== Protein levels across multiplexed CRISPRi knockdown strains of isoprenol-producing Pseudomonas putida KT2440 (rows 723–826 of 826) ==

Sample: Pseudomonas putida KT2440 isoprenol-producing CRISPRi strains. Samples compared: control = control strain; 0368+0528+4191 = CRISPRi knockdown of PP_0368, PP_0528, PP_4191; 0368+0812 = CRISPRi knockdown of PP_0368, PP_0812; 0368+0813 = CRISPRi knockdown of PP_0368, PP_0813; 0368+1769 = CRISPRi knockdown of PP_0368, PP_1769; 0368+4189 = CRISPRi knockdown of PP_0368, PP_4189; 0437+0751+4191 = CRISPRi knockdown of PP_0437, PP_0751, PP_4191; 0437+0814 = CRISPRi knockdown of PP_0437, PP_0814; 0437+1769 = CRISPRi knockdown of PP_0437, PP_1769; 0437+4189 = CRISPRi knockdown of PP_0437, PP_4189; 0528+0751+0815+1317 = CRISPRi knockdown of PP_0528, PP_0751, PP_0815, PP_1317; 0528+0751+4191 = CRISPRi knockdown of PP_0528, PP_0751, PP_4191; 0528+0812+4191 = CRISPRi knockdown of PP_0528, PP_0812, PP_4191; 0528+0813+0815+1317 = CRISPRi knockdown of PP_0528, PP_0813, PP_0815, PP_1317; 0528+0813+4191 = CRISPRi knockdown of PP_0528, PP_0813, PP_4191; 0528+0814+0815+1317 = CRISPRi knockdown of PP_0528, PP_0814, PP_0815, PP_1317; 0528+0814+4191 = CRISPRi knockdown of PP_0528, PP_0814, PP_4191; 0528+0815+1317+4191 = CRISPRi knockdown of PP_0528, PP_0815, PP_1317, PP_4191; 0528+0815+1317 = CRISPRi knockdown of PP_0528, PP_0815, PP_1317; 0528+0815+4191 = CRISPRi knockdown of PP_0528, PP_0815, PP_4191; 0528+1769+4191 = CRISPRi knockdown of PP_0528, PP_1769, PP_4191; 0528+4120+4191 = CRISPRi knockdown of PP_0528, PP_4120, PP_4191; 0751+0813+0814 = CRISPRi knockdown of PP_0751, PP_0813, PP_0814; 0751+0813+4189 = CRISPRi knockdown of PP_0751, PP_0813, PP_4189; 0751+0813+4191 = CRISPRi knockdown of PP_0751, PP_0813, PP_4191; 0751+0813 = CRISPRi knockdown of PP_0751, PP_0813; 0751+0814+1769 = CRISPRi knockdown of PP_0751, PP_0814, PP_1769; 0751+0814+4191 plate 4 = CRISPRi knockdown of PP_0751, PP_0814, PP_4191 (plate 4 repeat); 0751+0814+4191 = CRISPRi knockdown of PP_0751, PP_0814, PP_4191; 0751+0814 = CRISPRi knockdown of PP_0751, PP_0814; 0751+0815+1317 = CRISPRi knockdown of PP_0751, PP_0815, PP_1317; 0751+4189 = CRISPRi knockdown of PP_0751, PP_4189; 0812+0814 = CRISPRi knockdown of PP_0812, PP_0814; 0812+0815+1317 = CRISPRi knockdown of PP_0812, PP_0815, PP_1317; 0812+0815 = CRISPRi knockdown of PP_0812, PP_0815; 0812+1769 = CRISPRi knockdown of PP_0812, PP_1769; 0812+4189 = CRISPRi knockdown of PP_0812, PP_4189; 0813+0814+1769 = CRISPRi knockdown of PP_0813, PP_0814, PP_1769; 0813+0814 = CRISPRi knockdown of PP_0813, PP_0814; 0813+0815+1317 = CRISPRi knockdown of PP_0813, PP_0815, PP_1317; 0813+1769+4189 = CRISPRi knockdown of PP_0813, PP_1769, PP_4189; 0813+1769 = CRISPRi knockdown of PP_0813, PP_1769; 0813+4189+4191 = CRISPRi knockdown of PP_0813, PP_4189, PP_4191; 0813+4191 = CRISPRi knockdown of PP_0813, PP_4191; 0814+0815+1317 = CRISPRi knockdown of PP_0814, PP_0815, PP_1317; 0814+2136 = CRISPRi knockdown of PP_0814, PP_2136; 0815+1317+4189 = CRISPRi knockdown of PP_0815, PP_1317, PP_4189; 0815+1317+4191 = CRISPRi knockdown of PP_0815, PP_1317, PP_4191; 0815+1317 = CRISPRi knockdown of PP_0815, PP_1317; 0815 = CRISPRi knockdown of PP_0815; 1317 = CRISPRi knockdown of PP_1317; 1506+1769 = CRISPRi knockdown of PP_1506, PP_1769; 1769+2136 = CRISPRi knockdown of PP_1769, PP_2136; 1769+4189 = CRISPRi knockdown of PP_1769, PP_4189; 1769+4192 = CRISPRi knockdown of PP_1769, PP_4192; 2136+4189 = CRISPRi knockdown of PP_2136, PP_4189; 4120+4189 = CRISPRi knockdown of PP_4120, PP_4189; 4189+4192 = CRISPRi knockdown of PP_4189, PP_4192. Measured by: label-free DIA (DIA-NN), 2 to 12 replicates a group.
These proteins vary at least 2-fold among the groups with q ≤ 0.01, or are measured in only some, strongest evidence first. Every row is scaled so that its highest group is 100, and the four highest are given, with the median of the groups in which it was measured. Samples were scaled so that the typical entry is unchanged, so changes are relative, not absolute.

gene	protein id	protein	levels
rnd	Q88E75	Ribonuclease D	0813+0814+1769 (100), 0814+2136 (96), 2136+4189 (94), 1506+1769 (93), median of 58 (57)
PP_2462	Q88K30	Lipoprotein	0437+4189 (100), 0751+0814+4191 (94), 0751+0813+4191 (93), 0813+1769+4189 (93), median of 58 (41)
PP_2161	Q88KX8	Chromosome partitioning protein ParA	1317 (100), 0528+0815+4191 (97), 0528+0814+4191 (97), 0751+0814+4191 (96), median of 58 (80)
PP_3620	Q88GU7	Cofactor of beta-methylthiolation of ribosomal protein S12	0368+4189 (100), 0751+0814+4191 plate 4 (92), 0368+0812 (84), 0528+1769+4191 (81), median of 58 (41)
PP_4646	Q88E22	Ferredoxin--NADP+ reductase, putative	0751+0814 (100), 0813+1769+4189 (98), 0368+4189 (96), 0751+0813+4191 (92), median of 58 (63)
PP_2492	Q88K01	Butanol dehydrogenase, NADH-dependent, putative	0528+0815+1317 (100), 0368+0813 (91), 0751+0813 (89), 0437+0814 (87), median of 25 (55)
PP_0112	Q88RL7	ABC transporter, periplasmic binding protein, putative	0814+0815+1317 (100), 0528+0812+4191 (95), 0528+0813+4191 (95), 0437+4189 (94), median of 58 (70)
trxB	Q88PR2	Thioredoxin reductase	0751+0813+4189 (100), 0812+4189 (95), 0814+2136 (91), 0813+1769+4189 (90), median of 58 (66)
pgi2	Q88DW7	Glucose-6-phosphate isomerase 2	0528+1769+4191 (100), 0368+0812 (94), 0815 (90), 0528+0751+0815+1317 (85), median of 58 (52)
fleQ	Q88ET0	Transcriptional regulator FleQ	0528+0815+1317+4191 (100), 0815+1317 (100), 0528+1769+4191 (98), 0812+0815+1317 (95), median of 58 (66)
csrA	Q88G93	Translational regulator CsrA	0812+0815+1317 (100), 0528+0813+0815+1317 (99), 0528+1769+4191 (99), 0812+0815 (99), median of 58 (56)
ureG	Q88J00	Urease accessory protein UreG	0528+0812+4191 (100), 0815 (85), 0815+1317 (73), 0751+0813+0814 (71), median of 58 (51)
uvrA	Q88QK7	UvrABC system protein A	0751+0814+4191 plate 4 (100), 4189+4192 (88), 0812+0815+1317 (84), 0437+1769 (80), median of 58 (44)
PP_1763	Q88M12	Oxidoreductase, short chain dehydrogenase/reductase family	0813+0814+1769 (100), 0528+0751+4191 (99), 0751+0813+0814 (97), 0368+0812 (89), median of 58 (67)
PP_2152	Q88KY7	Glycerophosphoryl diester phosphodiesterase, putative	0528+1769+4191 (100), 0815+1317 (95), 0368+0813 (88), 0751+0813 (83), median of 58 (46)
oprF	Q88L46	Outer membrane protein OprF	0528+0815+4191 (100), 0812+1769 (97), 0813+4191 (97), 0437+0814 (97), median of 58 (76)
ttgB	Q88N31	Probable efflux pump membrane transporter TtgB	1769+2136 (100), 1506+1769 (97), 0751+0813+0814 (89), 0813+1769+4189 (85), median of 58 (59)
PP_3019	Q88II0	Carbon-nitrogen hydrolase family protein	0751+0814+4191 plate 4 (100), 0751+0814+4191 (88), 0368+0528+4191 (81), 0751+0813+4191 (74), median of 58 (42)
PP_4961	Q88D66	Lipoprotein, putative	0437+4189 (100), 0528+1769+4191 (100), 0437+0814 (99), 0528+0814+4191 (97), median of 58 (40)
PP_0412	Q88QS6	Polyamine ABC transporter, periplasmic polyamine-binding protein	2136+4189 (100), 0815+1317+4189 (91), 0814+2136 (90), 0528+0815+1317 (83), median of 58 (54)
hemE	Q88CV6	Uroporphyrinogen decarboxylase	0814+2136 (100), 0813+4189+4191 (99), 0368+0813 (94), 0751+0815+1317 (89), median of 58 (58)
trpA	Q88RP7	Tryptophan synthase alpha chain	1506+1769 (100), 0528+0815+1317+4191 (91), 1769+4192 (91), 0368+1769 (89), median of 58 (64)
pdxH	Q88NS5	Pyridoxine/pyridoxamine 5'-phosphate oxidase	0812+0815 (100), 0751+0814 (99), 0437+0751+4191 (94), 0751+0814+4191 (87), median of 58 (48)
PP_0753	Q88PU5	Lipoprotein, putative	0751+0813+4189 (100), 0751+0813+4191 (95), 0437+0751+4191 (84), 0813+1769+4189 (83), median of 58 (60)
gshA	Q88R90	Glutamate--cysteine ligase	0368+4189 (100), 1769+4189 (96), 0368+0528+4191 (90), 0813+1769+4189 (90), median of 58 (73)
flgK	Q88ES2	Flagellar hook-associated protein FlgK	0528+0815+1317+4191 (100), 0528+0751+0815+1317 (97), 0751+0813 (91), 1769+2136 (90), median of 58 (62)
hslO	Q88R81	33 kDa chaperonin	2136+4189 (100), 4120+4189 (96), 0813+1769+4189 (95), control (93), median of 58 (77)
ubiG	Q88M10	Ubiquinone biosynthesis O-methyltransferase	0813+4189+4191 (100), 2136+4189 (93), 0528+0814+0815+1317 (88), 0814+0815+1317 (84), median of 58 (55)
sodB	Q88PD5	Superoxide dismutase [Fe]	0528+0812+4191 (100), 0528+0815+4191 (95), 0528+0813+0815+1317 (91), 0437+0814 (91), median of 58 (67)
rpsT	Q88Q95	Small ribosomal subunit protein bS20	2136+4189 (100), 0813+1769+4189 (96), control (95), 4120+4189 (81), median of 58 (60)
fkpB	Q88Q90	Peptidyl-prolyl cis-trans isomerase	1769+4189 (100), 0751+0814+1769 (94), 1317 (93), 0813+1769 (90), median of 58 (58)
PP_0803	Q88PP5	Protein secretion ABC efflux system, membrane fusion protein	0815+1317 (100), 0812+0815+1317 (26)
PP_0287	Q88R47	AsmA domain-containing protein	0812+0815 (100), 0528+4120+4191 (97), 0528+0751+4191 (97), 0815+1317 (97), median of 58 (76)
fabF	Q88LL4	3-oxoacyl-[acyl-carrier-protein] synthase 2	0368+0813 (100), 0368+0812 (100), 1769+4189 (95), 1769+2136 (84), median of 58 (57)
CP0002	CP0002	Glycolysis	0815 (100), 0437+0814 (98), 0528+0814+4191 (93), 0813+0815+1317 (65), median of 10 (54)
argE	Q88CJ5	Acetylornithine deacetylase	0437+0751+4191 (100), 0528+0751+4191 (96), 0528+0814+4191 (94), 0751+4189 (90), median of 58 (50)
PP_5024	Q88D05	Amino acid ABC transporter, periplasmic amino acid-binding protein	0813+0814+1769 (100), 0751+0813+0814 (90), 2136+4189 (85), 0815+1317+4191 (76), median of 58 (54)
PP_0759	Q88PT9	Peptidase M48 domain-containing protein	0437+0814 (100), 0528+0815+4191 (98), 0813+0814+1769 (98), 0528+0751+4191 (97), median of 58 (74)
pyrH	Q88MH8	Uridylate kinase	0751+0814 (100), 0751+4189 (77), 0812+4189 (76), 0813+1769+4189 (74), median of 58 (58)
PP_1968	Q88LG5	Transcriptional regulator, TetR family	0815+1317 (100), 0368+0812 (95), 0368+0813 (93), 0812+0815+1317 (89), median of 56 (55)
tolQ	Q88NI8	Biopolymer transport protein TolQ	0751+0813+0814 (100), 0813+1769+4189 (98), 0751+0814 (93), 2136+4189 (92), median of 58 (61)
msbA	Q88D92	ATP-dependent lipid A-core flippase	0528+0813+4191 (100), 0814+2136 (99), 0751+0814 (97), 0813+1769 (93), median of 58 (56)
PP_4950	Q88D77	Metalloprotease TldD/E C-terminal domain-containing protein	0528+0814+0815+1317 (100), 0368+0812 (97), 0815 (95), 1506+1769 (92), median of 58 (64)
PP_0285	Q88R49	Probable Fe(2+)-trafficking protein	0751+0814+1769 (100), 1769+4189 (97), 0437+4189 (93), 0528+0815+4191 (91), median of 58 (73)
PP_1214	Q88NJ3	Probable transcriptional regulatory protein PP_1214	0813+0814+1769 (100), 0751+0813+4189 (90), 0751+0813+0814 (82), 0751+0814 (64), median of 58 (36)
tpx	Q88GY0	Probable thiol peroxidase	0815+1317 (100), 0528+0814+0815+1317 (89), 0751+0814+4191 plate 4 (81), 0437+0814 (79), median of 58 (55)
PP_0126	Q88RK3	Cytochrome c4	0813+4191 (100), 0751+0813+0814 (100), 0812+0814 (97), 0528+0814+0815+1317 (96), median of 58 (65)
xanA	Q88LZ9	Phosphomannomutase	0751+0813+4189 (100), 0813+0814+1769 (88), 0751+0813+0814 (83), 0751+4189 (80), median of 58 (55)
PP_4862	Q88DG3	Oxidoreductase, short chain dehydrogenase/reductase family	0815 (100), 0528+0812+4191 (99), 0437+4189 (95), 0437+0751+4191 (87), median of 58 (63)
PP_4720	Q88DU9	RNA binding protein	0368+0812 (100), 1317 (94), 0368+0813 (93), 0812+4189 (91), median of 58 (61)
dksA	Q88DX5	RNA polymerase-binding transcription factor DksA	0813+1769+4189 (100), 1317 (74), 1769+4189 (74), 0751+0813+0814 (74), median of 58 (52)
amn	Q88DP5	AMP nucleosidase	0813+0814+1769 (100), 0528+0814+0815+1317 (100), 0813+4189+4191 (92), 0751+0813+0814 (87), median of 58 (68)
aroE-1	Q88RQ5	Shikimate dehydrogenase (NADP(+))	1769+2136 (100), 4189+4192 (99), 0751+0814+4191 plate 4 (94), 0751+0814 (72), median of 58 (51)
ribBA-1	Q88QH7	3,4-dihydroxy-2-butanone 4-phosphate synthase	0751+0813+4189 (100), 0751+0813+0814 (92), 0437+0814 (81), 2136+4189 (77), median of 58 (62)
PP_1309	Q88NA3	Z-ring associated protein G	0528+0814+4191 (100), 0528+0812+4191 (96), 0528+0813+0815+1317 (94), 0813+0815+1317 (93), median of 58 (60)
ispH	Q88Q89	4-hydroxy-3-methylbut-2-enyl diphosphate reductase	0751+0813+4189 (100), 0751+4189 (99), 0368+0813 (91), 0813+0814+1769 (91), median of 58 (64)
PP_2545	Q88JV2	Trans-aconitate methyltransferase, putative	0437+1769 (100), 0528+4120+4191 (98), 1506+1769 (94), 0815+1317 (94), median of 58 (72)
hisS	Q88PJ6	Histidine--tRNA ligase	0368+0813 (100), 0528+0815+1317+4191 (83), 0528+4120+4191 (80), 0528+0815+1317 (79), median of 58 (55)
PP_4570	Q88E96	Aspartyl/asparaginy/proline hydroxylase domain-containing protein	0528+0815+1317+4191 (100), 0437+0814 (95), 0815+1317 (91), 0813+4191 (87), median of 58 (56)
PP_0370	Q88QW4	Acyl-CoA dehydrogenase family protein	0368+4189 (100), 0528+0751+4191 (91), 0813+4191 (90), 0812+4189 (90), median of 58 (67)
putA	Q88D80	Bifunctional protein PutA	0814+0815+1317 (100), 4120+4189 (98), 0528+0815+1317+4191 (94), 0528+1769+4191 (92), median of 58 (68)
tal	Q88KX1	Transaldolase	0815 (100), 0815+1317 (95), 0437+0814 (84), 0813+0814+1769 (84), median of 58 (65)
gcvH2	Q88CI8	Glycine cleavage system H protein 2	0751+0813+4189 (100), 0813+0814+1769 (99), 0437+0751+4191 (80), 0813+4189+4191 (80), median of 58 (69)
PP_0088	Q88RP1	Luciferase-like monooxygenase	0815 (100), 0813+1769+4189 (72), 0751+0813+0814 (67), 0528+0814+4191 (67), median of 58 (51)
tsf	Q88MH9	Elongation factor Ts	1317 (100), 0813+1769+4189 (94), 0751+0814+1769 (90), 0368+1769 (90), median of 58 (75)
nadE	Q88DF6	NH(3)-dependent NAD(+) synthetase	0815+1317 (100), 0751+0814+4191 plate 4 (97), 0812+1769 (91), 0368+0812 (90), median of 58 (73)
PP_0855	Q88PJ5	Ancillary SecYEG translocon subunit	0812+0815 (100), 0368+0528+4191 (98), 0528+0813+4191 (95), 0812+1769 (92), median of 58 (72)
argJ	P59612	Arginine biosynthesis bifunctional protein ArgJ	0815+1317 (100), 0815 (92), 0528+0813+0815+1317 (90), 0528+0814+0815+1317 (86), median of 58 (64)
PP_4619	Q88E49	Maleylacetoacetate isomerase, putative	0528+1769+4191 (100), 0751+0813+0814 (75), 0368+0813 (74), 0751+0815+1317 (72), median of 54 (42)
PP_5234	Q88CE7	Nitrogen regulatory protein P-II	0528+0751+4191 (100), 0528+0814+0815+1317 (98), 0528+4120+4191 (96), 0528+0813+0815+1317 (94), median of 58 (80)
ptsP	Q88CN5	Phosphoenolpyruvate-protein phosphotransferase PtsP	0815+1317 (100), 0528+0751+4191 (99), 0815 (97), 0813+4189+4191 (90), median of 58 (71)
PP_4904	Q88DC3	Motility protein, MotB family	0528+0812+4191 (100), 0815+1317+4189 (89), 0813+0815+1317 (86), 0528+1769+4191 (85), median of 58 (64)
topA	Q88KZ9	DNA topoisomerase 1	0437+4189 (100), 0812+0815 (96), 1769+4189 (88), 0815+1317+4191 (86), median of 58 (73)
thiG	Q88CS6	Thiazole synthase	0751+0814+1769 (100), 0751+0813+4191 (99), 0751+0814+4191 (87), 4189+4192 (79), median of 58 (65)
clpP	Q88KJ0	ATP-dependent Clp protease proteolytic subunit	0812+0815 (100), 0815+1317 (97), 0812+0815+1317 (95), 0751+0814 (94), median of 58 (73)
PP_1517	Q88MQ3	RND efflux transporter	0528+4120+4191 (100), 0751+0814 (74), 0812+1769 (72), 0815+1317 (66), median of 20 (46)
aroF-1	Q88KG6	Phospho-2-dehydro-3-deoxyheptonate aldolase	0815+1317 (100), 0812+0815 (88), 0815 (81), 0437+0814 (77), median of 58 (55)
rlmL	Q88L39	Ribosomal RNA large subunit methyltransferase K/L	0368+1769 (100), 0751+0814+1769 (89), 0814+2136 (85), 0528+0814+4191 (85), median of 58 (59)
accB	Q88QD5	Acetyl-CoA carboxylase, biotin carboxyl carrier protein	0751+0813+0814 (100), 0813+1769+4189 (94), 0813+0814+1769 (92), 0528+0812+4191 (83), median of 58 (65)
PP_5303	Q88C80	Endoribonuclease	0813+0814+1769 (100), 0815+1317 (88), 0815 (82), 0528+0813+4191 (79), median of 58 (64)
PP_2969	Q88IN0	Repressor of copper utilisation proteins	0368+0528+4191 (100), 0751+0813+0814 (92), 0812+0815+1317 (90), 1769+2136 (90), median of 58 (63)
PP_1314	Q88N98	Oxidoreductase, aldo/keto reductase family	0528+4120+4191 (100), 0528+0751+0815+1317 (100), 0528+0815+1317 (99), 0368+1769 (95), median of 58 (71)
acpP	Q88LL5	Acyl carrier protein	0814+2136 (100), 0751+0814 (100), 0813+0814+1769 (97), 0813+0814 (96), median of 58 (69)
PP_4573	Q88E93	ATPase, AAA family	0528+1769+4191 (100), 0437+0814 (83), 1769+2136 (82), 1506+1769 (77), median of 58 (56)
PP_4453	Q88EK9	Opine ABC transporter, ATP-binding protein, putative	2136+4189 (100), 0368+4189 (92), 0815+1317+4191 (89), 0751+4189 (87), median of 52 (63)
pheS	Q88K23	Phenylalanine--tRNA ligase alpha subunit	0368+0813 (100), 0368+4189 (93), 0437+0814 (92), 0368+0812 (92), median of 58 (68)
PP_2933	Q88IR6	Glutathione S-transferase family protein	0528+0813+0815+1317 (100), 0751+0814+4191 plate 4 (98), 1769+4192 (95), 0751+0813+0814 (93), median of 58 (67)
PP_4545	Q88EC1	3-oxoacyl-(Acyl-carrier-protein) synthase III, putative	1769+2136 (100), 0368+0812 (97), 0814+2136 (96), 0368+0813 (96), median of 58 (68)
PP_0985	Q88P68	Cold-shock domain family protein	0815+1317 (100), 0528+1769+4191 (96), 0812+0815+1317 (88), 0812+4189 (86), median of 58 (54)
tldD	Q88PB0	TldD protein	0751+0813+4189 (100), 0368+0528+4191 (94), 0815+1317+4189 (92), 0815+1317+4191 (91), median of 58 (75)
PP_4379	Q88ES4	3-oxoacyl-(Acyl-carrier-protein) synthase III	0528+0813+4191 (100), 1769+4189 (91), 0751+0813 (82), 1769+2136 (82), median of 58 (63)
serC	Q88M07	Phosphoserine aminotransferase	0368+0528+4191 (100), 0528+0813+4191 (99), 0751+4189 (97), 0815+1317+4191 (97), median of 58 (76)
algB	Q88RJ6	Alginate biosynthesis transcriptional regulatory protein AlgB	1317 (100), 0751+0814+1769 (99), 0815+1317+4191 (98), 0751+0813+4191 (98), median of 58 (65)
pgk	Q88D64	Phosphoglycerate kinase	0751+4189 (100), 0751+0813+4189 (88), 0813+0814+1769 (82), 4189+4192 (82), median of 58 (71)
gcvT-1	Q88P67	Aminomethyltransferase	0751+0813+4189 (100), 0813+1769+4189 (82), 4120+4189 (80), 0815+1317+4191 (80), median of 58 (65)
gpmI	Q88CX4	2,3-bisphosphoglycerate-independent phosphoglycerate mutase	0368+0528+4191 (100), 0815+1317+4189 (84), 0813+4191 (81), 0528+0813+4191 (81), median of 58 (57)
dnaJ	Q88DU3	Chaperone protein DnaJ	0813+0814+1769 (100), 0751+0813+4189 (90), 0813+1769+4189 (89), 0751+0814 (86), median of 58 (66)
secY	Q88QL5	Protein translocase subunit SecY	0812+1769 (100), 0437+1769 (100), 4120+4189 (98), 1317 (96), median of 58 (78)
pmbA	Q88PA8	PmbA protein	0528+0815+4191 (100), 0814+0815+1317 (96), 0528+4120+4191 (96), 0528+0815+1317+4191 (95), median of 58 (79)
PP_1366	Q88N50	Transcriptional regulator MvaT, P16 subunit	0813+4191 (100), 0437+1769 (98), 0815+1317 (94), 4120+4189 (92), median of 58 (72)
mcpS	Q88E10	Methyl-accepting chemotaxis protein McpS	2136+4189 (100), 0815 (98), 0751+0813+0814 (97), 0751+0814 (94), median of 58 (65)
algT	Q88MZ1	RNA polymerase sigma factor	0751+0813 (100), 4189+4192 (98), 0751+0814+4191 (97), 0751+0814+1769 (96), median of 58 (72)
minD	Q88M42	Site-determining protein	0813+0814+1769 (100), 0528+0812+4191 (94), 0751+0814+1769 (94), 0751+0813+4191 (93), median of 58 (72)
guaA	Q88P21	GMP synthase [glutamine-hydrolyzing]	0812+4189 (100), 1506+1769 (96), 0813+4191 (90), 0812+0814 (89), median of 58 (73)